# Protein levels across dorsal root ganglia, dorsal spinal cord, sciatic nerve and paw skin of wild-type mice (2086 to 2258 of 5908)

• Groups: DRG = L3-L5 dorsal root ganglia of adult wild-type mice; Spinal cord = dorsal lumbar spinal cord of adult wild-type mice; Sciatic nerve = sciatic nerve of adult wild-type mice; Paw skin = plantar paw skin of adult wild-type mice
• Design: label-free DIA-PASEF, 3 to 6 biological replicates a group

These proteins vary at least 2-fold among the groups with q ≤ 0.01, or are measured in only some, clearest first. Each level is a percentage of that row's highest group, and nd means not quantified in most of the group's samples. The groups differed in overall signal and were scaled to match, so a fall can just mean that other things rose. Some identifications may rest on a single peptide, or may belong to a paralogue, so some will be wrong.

• Tom1l2: DRG = 70, Spinal cord = 100, Sciatic nerve = 64, Paw skin = 26
• Smchd1: DRG = 37, Spinal cord = 100, Sciatic nerve = 28, Paw skin = 30
• Rps3a: DRG = 92, Spinal cord = 31, Sciatic nerve = 25, Paw skin = 100
• Sp2: DRG = 38, Spinal cord = 19, Sciatic nerve = 87, Paw skin = 100
• Pals1: DRG = 49, Spinal cord = 96, Sciatic nerve = 100, Paw skin = 23
• Abi1: DRG = 28, Spinal cord = 100, Sciatic nerve = 43, Paw skin = 39
• Crat: DRG = 21, Spinal cord = 100, Sciatic nerve = 23, Paw skin = 28
• Nat8l: DRG = 55, Spinal cord = 100, Sciatic nerve = 24, Paw skin = nd
• Hs2st1: DRG = 100, Spinal cord = 24, Sciatic nerve = 18, Paw skin = 39
• Nectin1: DRG = 25, Spinal cord = 100, Sciatic nerve = 20, Paw skin = 82
• Vamp2/Vamp3: DRG = 26, Spinal cord = 100, Sciatic nerve = 24, Paw skin = 23
• Cdk13: DRG = 25, Spinal cord = 7, Sciatic nerve = 18, Paw skin = 100
• Dek: DRG = 38, Spinal cord = 28, Sciatic nerve = 45, Paw skin = 100
• Entpd1: DRG = 71, Spinal cord = 22, Sciatic nerve = 100, Paw skin = 53
• Vps41: DRG = 100, Spinal cord = 39, Sciatic nerve = 37, Paw skin = 28
• Vmp1: DRG = 60, Spinal cord = 100, Sciatic nerve = 14, Paw skin = 54
• Tnrc6b: DRG = 46, Spinal cord = 19, Sciatic nerve = 29, Paw skin = 100
• Ezr/Msn/Rdx: DRG = 44, Spinal cord = 31, Sciatic nerve = 100, Paw skin = 81
• Gnb2: DRG = 41, Spinal cord = 100, Sciatic nerve = 43, Paw skin = 16
• Arpc5l: DRG = 26, Spinal cord = 100, Sciatic nerve = 42, Paw skin = 27
• Atp5f1c: DRG = 39, Spinal cord = 100, Sciatic nerve = 30, Paw skin = 22
• Dync1i1: DRG = 80, Spinal cord = 100, Sciatic nerve = 37, Paw skin = 18
• Vwa5a: DRG = 60, Spinal cord = 29, Sciatic nerve = 100, Paw skin = 26
• Nqo1: DRG = 29, Spinal cord = 41, Sciatic nerve = 100, Paw skin = 54
• Ctu2: DRG = 32, Spinal cord = 37, Sciatic nerve = 23, Paw skin = 100
• Cox5a: DRG = 53, Spinal cord = 100, Sciatic nerve = 24, Paw skin = 14
• P4ha2: DRG = 15, Spinal cord = nd, Sciatic nerve = 23, Paw skin = 100
• Shisa4: DRG = 24, Spinal cord = 100, Sciatic nerve = 19, Paw skin = nd
• L2hgdh: DRG = 24, Spinal cord = 100, Sciatic nerve = 35, Paw skin = 50
• Slc25a10: DRG = 43, Spinal cord = 100, Sciatic nerve = 37, Paw skin = 25
• Trim3: DRG = 52, Spinal cord = 100, Sciatic nerve = 60, Paw skin = 24
• Tecpr1: DRG = 43, Spinal cord = 100, Sciatic nerve = 52, Paw skin = 25
• Fam98b: DRG = 57, Spinal cord = 52, Sciatic nerve = 26, Paw skin = 100
• Hecw1: DRG = 100, Spinal cord = 78, Sciatic nerve = 23, Paw skin = nd
• Cyb5a: DRG = 44, Spinal cord = 22, Sciatic nerve = 100, Paw skin = 61
• Lgi1: DRG = 23, Spinal cord = 100, Sciatic nerve = 51, Paw skin = nd
• Hck: DRG = 46, Spinal cord = 84, Sciatic nerve = 100, Paw skin = 17
• Thop1: DRG = 39, Spinal cord = 28, Sciatic nerve = 29, Paw skin = 100
• Mvb12a: DRG = 28, Spinal cord = 19, Sciatic nerve = 25, Paw skin = 100
• Opa3: DRG = 26, Spinal cord = 100, Sciatic nerve = 14, Paw skin = 15
• Gpr108: DRG = 57, Spinal cord = 16, Sciatic nerve = 25, Paw skin = 100
• Dnajc1: DRG = 32, Spinal cord = 13, Sciatic nerve = 35, Paw skin = 100
• Abcb9: DRG = 77, Spinal cord = 24, Sciatic nerve = 61, Paw skin = 100
• Emc9: DRG = 100, Spinal cord = 17, Sciatic nerve = nd, Paw skin = 63
• Ndufa6: DRG = 32, Spinal cord = 100, Sciatic nerve = 20, Paw skin = nd
• C4bpa: DRG = 17, Spinal cord = nd, Sciatic nerve = 100, Paw skin = 30
• Nelfb: DRG = 60, Spinal cord = 21, Sciatic nerve = 66, Paw skin = 100
• Fv1: DRG = 100, Spinal cord = 48, Sciatic nerve = nd, Paw skin = 18
• Kif19: DRG = 14, Spinal cord = nd, Sciatic nerve = 100, Paw skin = nd
• Rpl32-ps: DRG = 7, Spinal cord = 13, Sciatic nerve = nd, Paw skin = 100
• Arglu1: DRG = 85, Spinal cord = 50, Sciatic nerve = 19, Paw skin = 100
• Coro7: DRG = 83, Spinal cord = 32, Sciatic nerve = 77, Paw skin = 100
• Nlgn3: DRG = 21, Spinal cord = 100, Sciatic nerve = nd, Paw skin = nd
• Crbn: DRG = 70, Spinal cord = 100, Sciatic nerve = 23, Paw skin = 44
• Tmem160: DRG = 59, Spinal cord = 100, Sciatic nerve = 32, Paw skin = 22
• Snapin: DRG = 100, Spinal cord = 61, Sciatic nerve = 98, Paw skin = 14
• Fto: DRG = 49, Spinal cord = 100, Sciatic nerve = 26, Paw skin = 48
• Rps13: DRG = 100, Spinal cord = 35, Sciatic nerve = 20, Paw skin = 82
• Cgn: DRG = nd, Spinal cord = 7, Sciatic nerve = nd, Paw skin = 100
• Scrn2: DRG = 32, Spinal cord = 49, Sciatic nerve = 100, Paw skin = 26
• Plxna4: DRG = 22, Spinal cord = 100, Sciatic nerve = 29, Paw skin = nd
• Guk1: DRG = 40, Spinal cord = 87, Sciatic nerve = 100, Paw skin = 24
• Ndufs4: DRG = 34, Spinal cord = 100, Sciatic nerve = 19, Paw skin = 22
• Ndufaf4: DRG = 89, Spinal cord = 100, Sciatic nerve = 48, Paw skin = 16
• Psen1: DRG = 19, Spinal cord = 56, Sciatic nerve = 47, Paw skin = 100
• Tollip: DRG = 100, Spinal cord = 70, Sciatic nerve = 35, Paw skin = 31
• Ubr3: DRG = 100, Spinal cord = 41, Sciatic nerve = 29, Paw skin = 39
• Rpsa: DRG = 88, Spinal cord = 27, Sciatic nerve = 48, Paw skin = 100
• Vps13c: DRG = 33, Spinal cord = 100, Sciatic nerve = 48, Paw skin = 32
• Slc7a5: DRG = 40, Spinal cord = 100, Sciatic nerve = 46, Paw skin = 22
• Lyplal1: DRG = 49, Spinal cord = 100, Sciatic nerve = 93, Paw skin = 21
• Slc4a7: DRG = 13, Spinal cord = 100, Sciatic nerve = 59, Paw skin = nd
• Tomm40l: DRG = 47, Spinal cord = 100, Sciatic nerve = 15, Paw skin = nd
• Dpp7: DRG = 100, Spinal cord = 30, Sciatic nerve = 36, Paw skin = 30
• Pds5b: DRG = 55, Spinal cord = 32, Sciatic nerve = 100, Paw skin = 60
• Mprip: DRG = 100, Spinal cord = 31, Sciatic nerve = 95, Paw skin = 36
• Efhd1/Efhd2: DRG = 27, Spinal cord = 100, Sciatic nerve = 51, Paw skin = 39
• Pfkfb2: DRG = 38, Spinal cord = 31, Sciatic nerve = 100, Paw skin = 27
• Hsd17b4: DRG = 44, Spinal cord = 100, Sciatic nerve = 28, Paw skin = 37
• Fkbp11: DRG = 7, Spinal cord = nd, Sciatic nerve = 22, Paw skin = 100
• Itsn1: DRG = 48, Spinal cord = 100, Sciatic nerve = 48, Paw skin = 30
• Cltc: DRG = 45, Spinal cord = 100, Sciatic nerve = 45, Paw skin = 29
• Rbbp4/Rbbp7: DRG = 42, Spinal cord = 27, Sciatic nerve = 55, Paw skin = 100
• Eml3: DRG = 41, Spinal cord = 27, Sciatic nerve = 100, Paw skin = 51
• Golph3: DRG = 100, Spinal cord = 29, Sciatic nerve = 47, Paw skin = 53
• Nmi: DRG = 100, Spinal cord = nd, Sciatic nerve = 34, Paw skin = 21
• Plod1: DRG = 55, Spinal cord = 28, Sciatic nerve = 100, Paw skin = 88
• Exosc8: DRG = 40, Spinal cord = 25, Sciatic nerve = 49, Paw skin = 100
• Plcd1: DRG = 25, Spinal cord = 29, Sciatic nerve = 49, Paw skin = 100
• Osbpl3: DRG = 100, Spinal cord = 25, Sciatic nerve = 74, Paw skin = 39
• Sin3a: DRG = 53, Spinal cord = 24, Sciatic nerve = 41, Paw skin = 100
• Prpf3: DRG = 98, Spinal cord = 100, Sciatic nerve = 28, Paw skin = 96
• Soga1: DRG = 17, Spinal cord = 100, Sciatic nerve = nd, Paw skin = nd
• Tpm3: DRG = 39, Spinal cord = 20, Sciatic nerve = 100, Paw skin = 72
• Rab14: DRG = 55, Spinal cord = 100, Sciatic nerve = 30, Paw skin = 48
• Carmil1: DRG = 30, Spinal cord = 64, Sciatic nerve = 31, Paw skin = 100
• Ntn1: DRG = 14, Spinal cord = nd, Sciatic nerve = 100, Paw skin = nd
• Nf2: DRG = 59, Spinal cord = 100, Sciatic nerve = 62, Paw skin = 21
• Dusp3: DRG = 40, Spinal cord = 75, Sciatic nerve = 100, Paw skin = 28
• Tmpo: DRG = 48, Spinal cord = 30, Sciatic nerve = 79, Paw skin = 100
• Wdfy3: DRG = 64, Spinal cord = 100, Sciatic nerve = 68, Paw skin = 28
• Slc9a3r2: DRG = 78, Spinal cord = 48, Sciatic nerve = 100, Paw skin = 25
• Afg3l2: DRG = 59, Spinal cord = 95, Sciatic nerve = 100, Paw skin = 31
• Epx: DRG = 13, Spinal cord = nd, Sciatic nerve = 100, Paw skin = 81
• Yif1b: DRG = 31, Spinal cord = 29, Sciatic nerve = 21, Paw skin = 100
• Cdk6: DRG = 20, Spinal cord = nd, Sciatic nerve = 18, Paw skin = 100
• Abcc5: DRG = 100, Spinal cord = 25, Sciatic nerve = 19, Paw skin = 29
• Pebp1: DRG = 48, Spinal cord = 65, Sciatic nerve = 100, Paw skin = 28
• Prmt1: DRG = 38, Spinal cord = 41, Sciatic nerve = 25, Paw skin = 100
• Aqr: DRG = 43, Spinal cord = 24, Sciatic nerve = 31, Paw skin = 100
• Lrba: DRG = 22, Spinal cord = 31, Sciatic nerve = 52, Paw skin = 100
• Dnajb4: DRG = 36, Spinal cord = 100, Sciatic nerve = 98, Paw skin = 30
• Mdp1: DRG = 31, Spinal cord = 62, Sciatic nerve = 100, Paw skin = 38
• Agpat5: DRG = 57, Spinal cord = 100, Sciatic nerve = 34, Paw skin = 23
• Calhm5: DRG = 13, Spinal cord = nd, Sciatic nerve = 100, Paw skin = nd
• Tmem126a: DRG = 33, Spinal cord = 100, Sciatic nerve = 57, Paw skin = 21
• Aif1l: DRG = 29, Spinal cord = 17, Sciatic nerve = 100, Paw skin = nd
• Uck2: DRG = 100, Spinal cord = 17, Sciatic nerve = nd, Paw skin = 36
• Coa3: DRG = 100, Spinal cord = 12, Sciatic nerve = 13, Paw skin = nd
• Ube2k: DRG = 30, Spinal cord = 38, Sciatic nerve = 100, Paw skin = 71
• Impa1: DRG = 38, Spinal cord = 100, Sciatic nerve = 74, Paw skin = 31
• Tgfbr2: DRG = 16, Spinal cord = nd, Sciatic nerve = 34, Paw skin = 100
• Smarca4: DRG = 74, Spinal cord = 30, Sciatic nerve = 29, Paw skin = 100
• Sos2: DRG = 61, Spinal cord = 100, Sciatic nerve = 23, Paw skin = nd
• Srsf3: DRG = 100, Spinal cord = 34, Sciatic nerve = 28, Paw skin = 50
• Fermt2: DRG = 74, Spinal cord = 42, Sciatic nerve = 100, Paw skin = 28
• Cdipt: DRG = 100, Spinal cord = 51, Sciatic nerve = 33, Paw skin = 22
• Adss2: DRG = 29, Spinal cord = 39, Sciatic nerve = 100, Paw skin = 46
• Rbbp7: DRG = 46, Spinal cord = 22, Sciatic nerve = 27, Paw skin = 100
• Dnph1: DRG = nd, Spinal cord = 20, Sciatic nerve = 18, Paw skin = 100
• Plscr3: DRG = 48, Spinal cord = 29, Sciatic nerve = 100, Paw skin = 21
• Slc30a9: DRG = 50, Spinal cord = 100, Sciatic nerve = 32, Paw skin = nd
• Rnf20: DRG = 49, Spinal cord = 30, Sciatic nerve = 27, Paw skin = 100
• Ikbkb: DRG = 29, Spinal cord = 100, Sciatic nerve = 49, Paw skin = 54
• Plin4: DRG = 18, Spinal cord = 25, Sciatic nerve = 100, Paw skin = 83
• Isca2: DRG = 67, Spinal cord = 100, Sciatic nerve = 43, Paw skin = 25
• Sarnp: DRG = 63, Spinal cord = 29, Sciatic nerve = 36, Paw skin = 100
• Pld3: DRG = 71, Spinal cord = 75, Sciatic nerve = 26, Paw skin = 100
• Tmsb4x: DRG = 100, Spinal cord = 9, Sciatic nerve = 51, Paw skin = 8
• Ubfd1: DRG = 42, Spinal cord = 100, Sciatic nerve = 77, Paw skin = 28
• Stom: DRG = 24, Spinal cord = 43, Sciatic nerve = 35, Paw skin = 100
• Coq4: DRG = 100, Spinal cord = 77, Sciatic nerve = 18, Paw skin = nd
• Fry: DRG = 95, Spinal cord = 100, Sciatic nerve = 30, Paw skin = 34
• Dym: DRG = 100, Spinal cord = 30, Sciatic nerve = 30, Paw skin = 18
• Slc27a4: DRG = 100, Spinal cord = 76, Sciatic nerve = 32, Paw skin = 84
• Gab1: DRG = 51, Spinal cord = 43, Sciatic nerve = 100, Paw skin = 25
• Arhgap10: DRG = 20, Spinal cord = nd, Sciatic nerve = 100, Paw skin = 50
• Steap4: DRG = 18, Spinal cord = nd, Sciatic nerve = 36, Paw skin = 100
• Cog6: DRG = 100, Spinal cord = 42, Sciatic nerve = 27, Paw skin = 32
• Plaat3: DRG = 23, Spinal cord = 27, Sciatic nerve = 100, Paw skin = nd
• Ank3: DRG = 46, Spinal cord = 91, Sciatic nerve = 100, Paw skin = 30
• Pdha1: DRG = 54, Spinal cord = 100, Sciatic nerve = 35, Paw skin = 25
• Aatk: DRG = 48, Spinal cord = 27, Sciatic nerve = 100, Paw skin = nd
• Mrpl21: DRG = 89, Spinal cord = 100, Sciatic nerve = 26, Paw skin = 59
• Lsm14b: DRG = 100, Spinal cord = 21, Sciatic nerve = nd, Paw skin = 26
• Synj1: DRG = 33, Spinal cord = 100, Sciatic nerve = 42, Paw skin = 32
• Mtif2: DRG = 100, Spinal cord = 71, Sciatic nerve = 26, Paw skin = 58
• Xpot: DRG = 26, Spinal cord = 28, Sciatic nerve = 23, Paw skin = 100
• Mtrex: DRG = 51, Spinal cord = 25, Sciatic nerve = 49, Paw skin = 100
• Mfap4: DRG = 15, Spinal cord = nd, Sciatic nerve = 21, Paw skin = 100
• Ddx3x/Ddx3y: DRG = 77, Spinal cord = 31, Sciatic nerve = 32, Paw skin = 100
• Psme3: DRG = 55, Spinal cord = 31, Sciatic nerve = 24, Paw skin = 100
• Diaph2: DRG = 55, Spinal cord = 28, Sciatic nerve = 100, Paw skin = 82
• Ces2c: DRG = 11, Spinal cord = nd, Sciatic nerve = nd, Paw skin = 100
• Pdxdc1: DRG = 100, Spinal cord = 31, Sciatic nerve = 37, Paw skin = 50
• Clvs1/Clvs2: DRG = 29, Spinal cord = 100, Sciatic nerve = 27, Paw skin = nd
• Arsg: DRG = 13, Spinal cord = 100, Sciatic nerve = nd, Paw skin = nd
• Slc35g2: DRG = 17, Spinal cord = 100, Sciatic nerve = nd, Paw skin = nd
• Ube2m: DRG = 49, Spinal cord = 100, Sciatic nerve = 78, Paw skin = 27
• Pak1ip1: DRG = 100, Spinal cord = 17, Sciatic nerve = nd, Paw skin = 100
• Ranbp10: DRG = 51, Spinal cord = 24, Sciatic nerve = 80, Paw skin = 100
• Gigyf2: DRG = 54, Spinal cord = 100, Sciatic nerve = 26, Paw skin = 66
• Uqcrc1: DRG = 40, Spinal cord = 100, Sciatic nerve = 40, Paw skin = 20